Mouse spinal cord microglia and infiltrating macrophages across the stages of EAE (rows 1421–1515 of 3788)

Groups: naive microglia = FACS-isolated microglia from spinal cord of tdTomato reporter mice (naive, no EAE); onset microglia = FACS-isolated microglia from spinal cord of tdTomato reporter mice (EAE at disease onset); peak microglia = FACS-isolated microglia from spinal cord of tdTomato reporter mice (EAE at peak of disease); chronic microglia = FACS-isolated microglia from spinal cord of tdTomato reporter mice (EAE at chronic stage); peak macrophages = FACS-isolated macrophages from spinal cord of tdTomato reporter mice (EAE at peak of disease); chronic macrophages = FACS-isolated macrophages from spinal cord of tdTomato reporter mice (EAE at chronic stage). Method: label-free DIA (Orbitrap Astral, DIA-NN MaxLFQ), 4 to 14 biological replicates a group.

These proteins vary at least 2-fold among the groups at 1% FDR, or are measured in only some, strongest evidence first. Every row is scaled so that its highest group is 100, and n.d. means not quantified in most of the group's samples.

Mmtag2 (Multiple myeloma tumor-associated protein 2 homolog) [Q99LX5]: naive microglia = 81, onset microglia = 100, peak microglia = 29, chronic microglia = 53, peak macrophages = 29, chronic macrophages = 38; Nup35 (Nucleoporin NUP35) [Q8R4R6]: naive microglia = 76, onset microglia = 100, peak microglia = 37, chronic microglia = 57, peak macrophages = 40, chronic macrophages = 30; Ep400 (E1A-binding protein p400) [Q8CHI8]: naive microglia = 93, onset microglia = 100, peak microglia = 38, chronic microglia = 49, peak macrophages = 47, chronic macrophages = 55; Gdi1 (Rab GDP dissociation inhibitor alpha) [P50396]: naive microglia = 100, onset microglia = 89, peak microglia = 64, chronic microglia = 71, peak macrophages = 41, chronic macrophages = 57; Q6PIU9 (Uncharacterized protein FLJ45252 homolog): naive microglia = 62, onset microglia = 41, peak microglia = 36, chronic microglia = 33, peak macrophages = 53, chronic macrophages = 100; Gpi (Glucose-6-phosphate isomerase) [P06745]: naive microglia = 50, onset microglia = 47, peak microglia = 56, chronic microglia = 60, peak macrophages = 95, chronic macrophages = 100; Slc1a3 (Excitatory amino acid transporter 1) [P56564]: naive microglia = 87, onset microglia = 100, peak microglia = 95, chronic microglia = 99, peak macrophages = 27, chronic macrophages = 29; Cyb5r1 (NADH-cytochrome b5 reductase 1) [Q9DB73]: naive microglia = 100, onset microglia = 97, peak microglia = 59, chronic microglia = 97, peak macrophages = 41, chronic macrophages = 61; Terf2 (Telomeric repeat-binding factor 2) [O35144]: naive microglia = 81, onset microglia = 100, peak microglia = 54, chronic microglia = 62, peak macrophages = 40, chronic macrophages = 46; Pck2 (Phosphoenolpyruvate carboxykinase [GTP], mitochondrial) [Q8BH04]: naive microglia = 70, onset microglia = 68, peak microglia = 87, chronic microglia = 100, peak macrophages = 64, chronic macrophages = 42; Pilra (Paired immunoglobulin-like type 2 receptor alpha) [Q2YFS3]: naive microglia = n.d., onset microglia = n.d., peak microglia = 33, chronic microglia = 20, peak macrophages = 100, chronic macrophages = 48; Commd7 (COMM domain-containing protein 7) [Q8BG94]: naive microglia = 80, onset microglia = 68, peak microglia = 81, chronic microglia = 100, peak macrophages = 49, chronic macrophages = 41; Ddx39b (Spliceosome RNA helicase Ddx39b) [Q9Z1N5]: naive microglia = 84, onset microglia = 100, peak microglia = 47, chronic microglia = 54, peak macrophages = 36, chronic macrophages = 59; Lsm6 (U6 snRNA-associated Sm-like protein LSm6) [P62313]: naive microglia = 78, onset microglia = 98, peak microglia = 84, chronic microglia = 100, peak macrophages = 70, chronic macrophages = 36; Nup210 (Nuclear pore membrane glycoprotein 210) [Q9QY81]: naive microglia = 42, onset microglia = 52, peak microglia = 36, chronic microglia = 39, peak macrophages = 59, chronic macrophages = 100; Serpina1a (Alpha-1-antitrypsin 1-1) [P07758]: naive microglia = n.d., onset microglia = 100, peak microglia = 16, chronic microglia = n.d., peak macrophages = 17, chronic macrophages = n.d.; Lrrk1 (Leucine-rich repeat serine/threonine-protein kinase 1) [Q3UHC2]: naive microglia = 45, onset microglia = 45, peak microglia = 84, chronic microglia = 62, peak macrophages = 67, chronic macrophages = 100; Prcp (Lysosomal Pro-X carboxypeptidase) [Q7TMR0]: naive microglia = 46, onset microglia = 40, peak microglia = 60, chronic microglia = 48, peak macrophages = 75, chronic macrophages = 100; Rtcb (RNA-splicing ligase RtcB homolog) [Q99LF4]: naive microglia = 89, onset microglia = 100, peak microglia = 96, chronic microglia = 96, peak macrophages = 56, chronic macrophages = 46; Myl12b (Myosin regulatory light chain 12B) [Q3THE2]: naive microglia = 29, onset microglia = 24, peak microglia = 61, chronic microglia = 42, peak macrophages = 100, chronic macrophages = 60; Klhl2 (Kelch-like protein 2) [Q8JZP3]: naive microglia = n.d., onset microglia = n.d., peak microglia = 36, chronic microglia = 28, peak macrophages = 100, chronic macrophages = 59; Cacybp (Calcyclin-binding protein) [Q9CXW3]: naive microglia = 33, onset microglia = 30, peak microglia = 81, chronic microglia = 58, peak macrophages = 100, chronic macrophages = 46; Csnk1e (Casein kinase I isoform epsilon) [Q9JMK2]: naive microglia = 100, onset microglia = 88, peak microglia = 27, chronic microglia = 32, peak macrophages = 24, chronic macrophages = 44; Pla2g4a (Cytosolic phospholipase A2) [P47713]: naive microglia = 63, onset microglia = 69, peak microglia = 100, chronic microglia = 54, peak macrophages = 49, chronic macrophages = 43; Mospd3 (Motile sperm domain-containing protein 3) [Q8BGG6]: naive microglia = n.d., onset microglia = n.d., peak microglia = 34, chronic microglia = 20, peak macrophages = 100, chronic macrophages = 54; Pip5k1c (Phosphatidylinositol 4-phosphate 5-kinase type-1 gamma) [O70161]: naive microglia = 49, onset microglia = 44, peak microglia = 49, chronic microglia = 55, peak macrophages = 74, chronic macrophages = 100.
Stxbp3 (Syntaxin-binding protein 3) [Q60770]: naive microglia = 60, onset microglia = 54, peak microglia = 46, chronic microglia = 57, peak macrophages = 82, chronic macrophages = 100; Bmi1 (Polycomb complex protein BMI-1) [P25916]: naive microglia = 86, onset microglia = 100, peak microglia = 52, chronic microglia = 58, peak macrophages = 25, chronic macrophages = n.d.; Pkp1 (Plakophilin-1) [P97350]: naive microglia = 19, onset microglia = 100, peak microglia = 9, chronic microglia = n.d., peak macrophages = n.d., chronic macrophages = 22; Oasl2 (2'-5'-oligoadenylate synthase-like protein 2) [Q9Z2F2]: naive microglia = n.d., onset microglia = n.d., peak microglia = 63, chronic microglia = 30, peak macrophages = 100, chronic macrophages = 52; Slc6a9 (Sodium- and chloride-dependent glycine transporter 1) [P28571]: naive microglia = 70, onset microglia = 55, peak microglia = 100, chronic microglia = 80, peak macrophages = 22, chronic macrophages = 20; Stxbp6 (Syntaxin-binding protein 6) [Q8R3T5]: naive microglia = n.d., onset microglia = n.d., peak microglia = 31, chronic microglia = 26, peak macrophages = 100, chronic macrophages = 53; Ltv1 (Protein LTV1 homolog) [Q6NSQ7]: naive microglia = 48, onset microglia = 33, peak microglia = 81, chronic microglia = 34, peak macrophages = 85, chronic macrophages = 100; Gsto1 (Glutathione S-transferase omega-1) [O09131]: naive microglia = 27, onset microglia = 28, peak microglia = 61, chronic microglia = 92, peak macrophages = 100, chronic macrophages = 45; Vav2 (Guanine nucleotide exchange factor VAV2) [Q60992]: naive microglia = 66, onset microglia = 70, peak microglia = 87, chronic microglia = 100, peak macrophages = 43, chronic macrophages = 60; Gar1 (H/ACA ribonucleoprotein complex subunit 1) [Q9CY66]: naive microglia = 69, onset microglia = 100, peak microglia = 50, chronic microglia = 81, peak macrophages = 70, chronic macrophages = 34; Atp5f1d (ATP synthase F(1) complex subunit delta, mitochondrial) [Q9D3D9]: naive microglia = 51, onset microglia = 42, peak microglia = 71, chronic microglia = 70, peak macrophages = 100, chronic macrophages = 32; Abcd1 (ATP-binding cassette sub-family D member 1) [P48410]: naive microglia = 60, onset microglia = 60, peak microglia = 67, chronic microglia = 49, peak macrophages = 67, chronic macrophages = 100; H3-5/H3-3a (Histone H3.3C) [P02301]: naive microglia = 59, onset microglia = 100, peak microglia = 14, chronic microglia = 20, peak macrophages = 12, chronic macrophages = 48; Ccar1 (Cell division cycle and apoptosis regulator protein 1) [Q8CH18]: naive microglia = 91, onset microglia = 100, peak microglia = 39, chronic microglia = 60, peak macrophages = 42, chronic macrophages = 58; Sptlc1 (Serine palmitoyltransferase 1) [O35704]: naive microglia = 44, onset microglia = 51, peak microglia = 69, chronic microglia = 53, peak macrophages = 100, chronic macrophages = 98; Ybx1 (Y-box-binding protein 1) [P62960]: naive microglia = 24, onset microglia = 20, peak microglia = 98, chronic microglia = 45, peak macrophages = 100, chronic macrophages = 35; Ifrd1 (Interferon-related developmental regulator 1) [P19182]: naive microglia = n.d., onset microglia = 32, peak microglia = 59, chronic microglia = 43, peak macrophages = 100, chronic macrophages = 71; Ndufb3 (NADH dehydrogenase [ubiquinone] 1 beta subcomplex subunit 3) [Q9CQZ6]: naive microglia = 58, onset microglia = 62, peak microglia = 93, chronic microglia = 100, peak macrophages = 96, chronic macrophages = 35; Timeless (Protein timeless homolog) [Q9R1X4]: naive microglia = 25, onset microglia = n.d., peak microglia = 100, chronic microglia = 24, peak macrophages = 66, chronic macrophages = 62; Hspe1 (10 kDa heat shock protein, mitochondrial) [Q64433]: naive microglia = 68, onset microglia = 70, peak microglia = 98, chronic microglia = 100, peak macrophages = 59, chronic macrophages = 39; Kat7 (Histone acetyltransferase KAT7) [Q5SVQ0]: naive microglia = 95, onset microglia = 100, peak microglia = 52, chronic microglia = 66, peak macrophages = 43, chronic macrophages = 50; Tmem41a (Transmembrane protein 41A) [Q9D8U2]: naive microglia = 98, onset microglia = 84, peak microglia = 69, chronic microglia = 100, peak macrophages = 33, chronic macrophages = 42; Klhl36 (Kelch-like protein 36) [Q8R124]: naive microglia = 94, onset microglia = 100, peak microglia = 44, chronic microglia = 78, peak macrophages = 34, chronic macrophages = 70; Prtn3 (Myeloblastin) [Q61096]: naive microglia = n.d., onset microglia = n.d., peak microglia = 28, chronic microglia = 14, peak macrophages = 100, chronic macrophages = 50; Grk3 (G protein-coupled receptor kinase 3) [Q3UYH7]: naive microglia = 35, onset microglia = n.d., peak microglia = 35, chronic microglia = 36, peak macrophages = 87, chronic macrophages = 100; Lmbrd2 (G-protein coupled receptor-associated protein LMBRD2) [Q8C561]: naive microglia = 87, onset microglia = 71, peak microglia = 69, chronic microglia = 100, peak macrophages = 43, chronic macrophages = 54.
Mib2 (E3 ubiquitin-protein ligase MIB2) [Q8R516]: naive microglia = 98, onset microglia = 100, peak microglia = 46, chronic microglia = 68, peak macrophages = 41, chronic macrophages = 43; Hnrnpc (Heterogeneous nuclear ribonucleoproteins C1/C2) [Q9Z204]: naive microglia = 97, onset microglia = 100, peak microglia = 55, chronic microglia = 58, peak macrophages = 40, chronic macrophages = 46; Lyst (Lysosomal-trafficking regulator) [P97412]: naive microglia = 51, onset microglia = 44, peak microglia = 62, chronic microglia = 75, peak macrophages = 85, chronic macrophages = 100; Riok3 (Serine/threonine-protein kinase RIO3) [Q9DBU3]: naive microglia = 32, onset microglia = 30, peak microglia = 55, chronic microglia = 37, peak macrophages = 100, chronic macrophages = 68; Eef1a2 (Elongation factor 1-alpha 2) [P62631]: naive microglia = 100, onset microglia = 78, peak microglia = 84, chronic microglia = 92, peak macrophages = 28, chronic macrophages = 31; Hexa (Beta-hexosaminidase subunit alpha) [P29416]: naive microglia = 32, onset microglia = 24, peak microglia = 41, chronic microglia = 100, peak macrophages = 41, chronic macrophages = 45; Csf2rb2 (Interleukin-3 receptor class 2 subunit beta) [P26954]: naive microglia = n.d., onset microglia = n.d., peak microglia = 47, chronic microglia = 31, peak macrophages = 100, chronic macrophages = 58; Ccdc93 (Coiled-coil domain-containing protein 93) [Q7TQK5]: naive microglia = 100, onset microglia = 91, peak microglia = 82, chronic microglia = 83, peak macrophages = 43, chronic macrophages = 46; Nfkbib (NF-kappa-B inhibitor beta) [Q60778]: naive microglia = 50, onset microglia = 58, peak microglia = 48, chronic microglia = 37, peak macrophages = 68, chronic macrophages = 100; Eef2 (Elongation factor 2) [P58252]: naive microglia = 50, onset microglia = 48, peak microglia = 66, chronic microglia = 49, peak macrophages = 71, chronic macrophages = 100; Asap1 (Arf-GAP with SH3 domain, ANK repeat and PH domain-containing protein 1) [Q9QWY8]: naive microglia = 51, onset microglia = 51, peak microglia = 49, chronic microglia = 55, peak macrophages = 84, chronic macrophages = 100; Grk2 (Beta-adrenergic receptor kinase 1) [Q99MK8]: naive microglia = 55, onset microglia = 50, peak microglia = 56, chronic microglia = 45, peak macrophages = 72, chronic macrophages = 100; Tra2b (Transformer-2 protein homolog beta) [P62996]: naive microglia = 93, onset microglia = 100, peak microglia = 43, chronic microglia = 46, peak macrophages = 29, chronic macrophages = 64; Sltm (SAFB-like transcription modulator) [Q8CH25]: naive microglia = 77, onset microglia = 100, peak microglia = 35, chronic microglia = 42, peak macrophages = 45, chronic macrophages = 57; Slc25a37 (Mitoferrin-1) [Q920G8]: naive microglia = n.d., onset microglia = n.d., peak microglia = 47, chronic microglia = 24, peak macrophages = 100, chronic macrophages = n.d.; Atic (Bifunctional purine biosynthesis protein ATIC) [Q9CWJ9]: naive microglia = 50, onset microglia = 48, peak microglia = 51, chronic microglia = 49, peak macrophages = 64, chronic macrophages = 100; Idh3a (Isocitrate dehydrogenase [NAD] subunit alpha, mitochondrial) [Q9D6R2]: naive microglia = 70, onset microglia = 67, peak microglia = 81, chronic microglia = 100, peak macrophages = 73, chronic macrophages = 39; Peds1 (Plasmanylethanolamine desaturase 1) [Q99LQ7]: naive microglia = 25, onset microglia = 30, peak microglia = 50, chronic microglia = 45, peak macrophages = 100, chronic macrophages = 51; Nup107 (Nuclear pore complex protein Nup107) [Q8BH74]: naive microglia = 95, onset microglia = 100, peak microglia = 59, chronic microglia = 77, peak macrophages = 45, chronic macrophages = 52; Gars1 (Glycine--tRNA ligase) [Q9CZD3]: naive microglia = 39, onset microglia = 38, peak microglia = 93, chronic microglia = 100, peak macrophages = 62, chronic macrophages = 86; St13 (Hsc70-interacting protein) [Q99L47]: naive microglia = 70, onset microglia = 62, peak microglia = 100, chronic microglia = 99, peak macrophages = 57, chronic macrophages = 39; Tmem179b (Transmembrane protein 179B) [Q9CY24]: naive microglia = 40, onset microglia = 49, peak microglia = 82, chronic microglia = 86, peak macrophages = 100, chronic macrophages = 91; Mafb (Transcription factor MafB) [P54841]: naive microglia = 81, onset microglia = 79, peak microglia = 82, chronic microglia = 100, peak macrophages = 16, chronic macrophages = n.d.; Arpc5 (Actin-related protein 2/3 complex subunit 5) [Q9CPW4]: naive microglia = 33, onset microglia = 29, peak microglia = 54, chronic microglia = 55, peak macrophages = 100, chronic macrophages = 54; Rasa2 (Ras GTPase-activating protein 2) [P58069]: naive microglia = 42, onset microglia = 40, peak microglia = 59, chronic microglia = 50, peak macrophages = 100, chronic macrophages = 100; Ifitm1 (Interferon-induced transmembrane protein 1) [Q9D103]: naive microglia = n.d., onset microglia = n.d., peak microglia = 11, chronic microglia = n.d., peak macrophages = 100, chronic macrophages = 53.
Smc3 (Structural maintenance of chromosomes protein 3) [Q9CW03]: naive microglia = 79, onset microglia = 100, peak microglia = 37, chronic microglia = 47, peak macrophages = 42, chronic macrophages = 56; Elmo1 (Engulfment and cell motility protein 1) [Q8BPU7]: naive microglia = 100, onset microglia = 98, peak microglia = 55, chronic microglia = 67, peak macrophages = 39, chronic macrophages = 63; Rpap1 (RNA polymerase II-associated protein 1) [Q80TE0]: naive microglia = 49, onset microglia = 47, peak microglia = 78, chronic microglia = 64, peak macrophages = 87, chronic macrophages = 100; Septin6 (Septin-6) [Q9R1T4]: naive microglia = 51, onset microglia = 43, peak microglia = 54, chronic microglia = 57, peak macrophages = 90, chronic macrophages = 100; Hacd3 (Very-long-chain (3R)-3-hydroxyacyl-CoA dehydratase 3) [Q8K2C9]: naive microglia = 100, onset microglia = 97, peak microglia = 79, chronic microglia = 86, peak macrophages = 45, chronic macrophages = 48; Rnmt (mRNA cap guanine-N(7) methyltransferase) [Q9D0L8]: naive microglia = 71, onset microglia = 100, peak microglia = 38, chronic microglia = 53, peak macrophages = 46, chronic macrophages = 56; Asrgl1 (Isoaspartyl peptidase/L-asparaginase) [Q8C0M9]: naive microglia = 28, onset microglia = 25, peak microglia = 37, chronic microglia = 29, peak macrophages = 100, chronic macrophages = 54; Il18 (Interleukin-18) [P70380]: naive microglia = 45, onset microglia = 47, peak microglia = 100, chronic microglia = 55, peak macrophages = 28, chronic macrophages = 32; Sla (Src-like-adapter) [Q60898]: naive microglia = 43, onset microglia = 49, peak microglia = 65, chronic microglia = 39, peak macrophages = 72, chronic macrophages = 100; Sgk3 (Serine/threonine-protein kinase Sgk3) [Q9ERE3]: naive microglia = 53, onset microglia = 50, peak microglia = 59, chronic microglia = 47, peak macrophages = 81, chronic macrophages = 100; Prmt5 (Protein arginine N-methyltransferase 5) [Q8CIG8]: naive microglia = 46, onset microglia = 46, peak microglia = 83, chronic microglia = 72, peak macrophages = 100, chronic macrophages = 100; Rcc2 (Protein RCC2) [Q8BK67]: naive microglia = 74, onset microglia = 100, peak microglia = 31, chronic microglia = 40, peak macrophages = 42, chronic macrophages = 79; Kat6a (Histone acetyltransferase KAT6A) [Q8BZ21]: naive microglia = 81, onset microglia = 100, peak microglia = 38, chronic microglia = 47, peak macrophages = 43, chronic macrophages = 46; Ndufb9 (NADH dehydrogenase [ubiquinone] 1 beta subcomplex subunit 9) [Q9CQJ8]: naive microglia = 63, onset microglia = 54, peak microglia = 100, chronic microglia = 96, peak macrophages = 75, chronic macrophages = 35; Rnasel (2-5A-dependent ribonuclease) [Q05921]: naive microglia = 39, onset microglia = 31, peak microglia = 69, chronic microglia = 48, peak macrophages = 100, chronic macrophages = 65; Dck (Deoxycytidine kinase) [P43346]: naive microglia = 31, onset microglia = 34, peak microglia = 100, chronic microglia = 48, peak macrophages = 95, chronic macrophages = 83; Hnrnpa2b1 (Heterogeneous nuclear ribonucleoproteins A2/B1) [O88569]: naive microglia = 90, onset microglia = 100, peak microglia = 65, chronic microglia = 79, peak macrophages = 65, chronic macrophages = 43.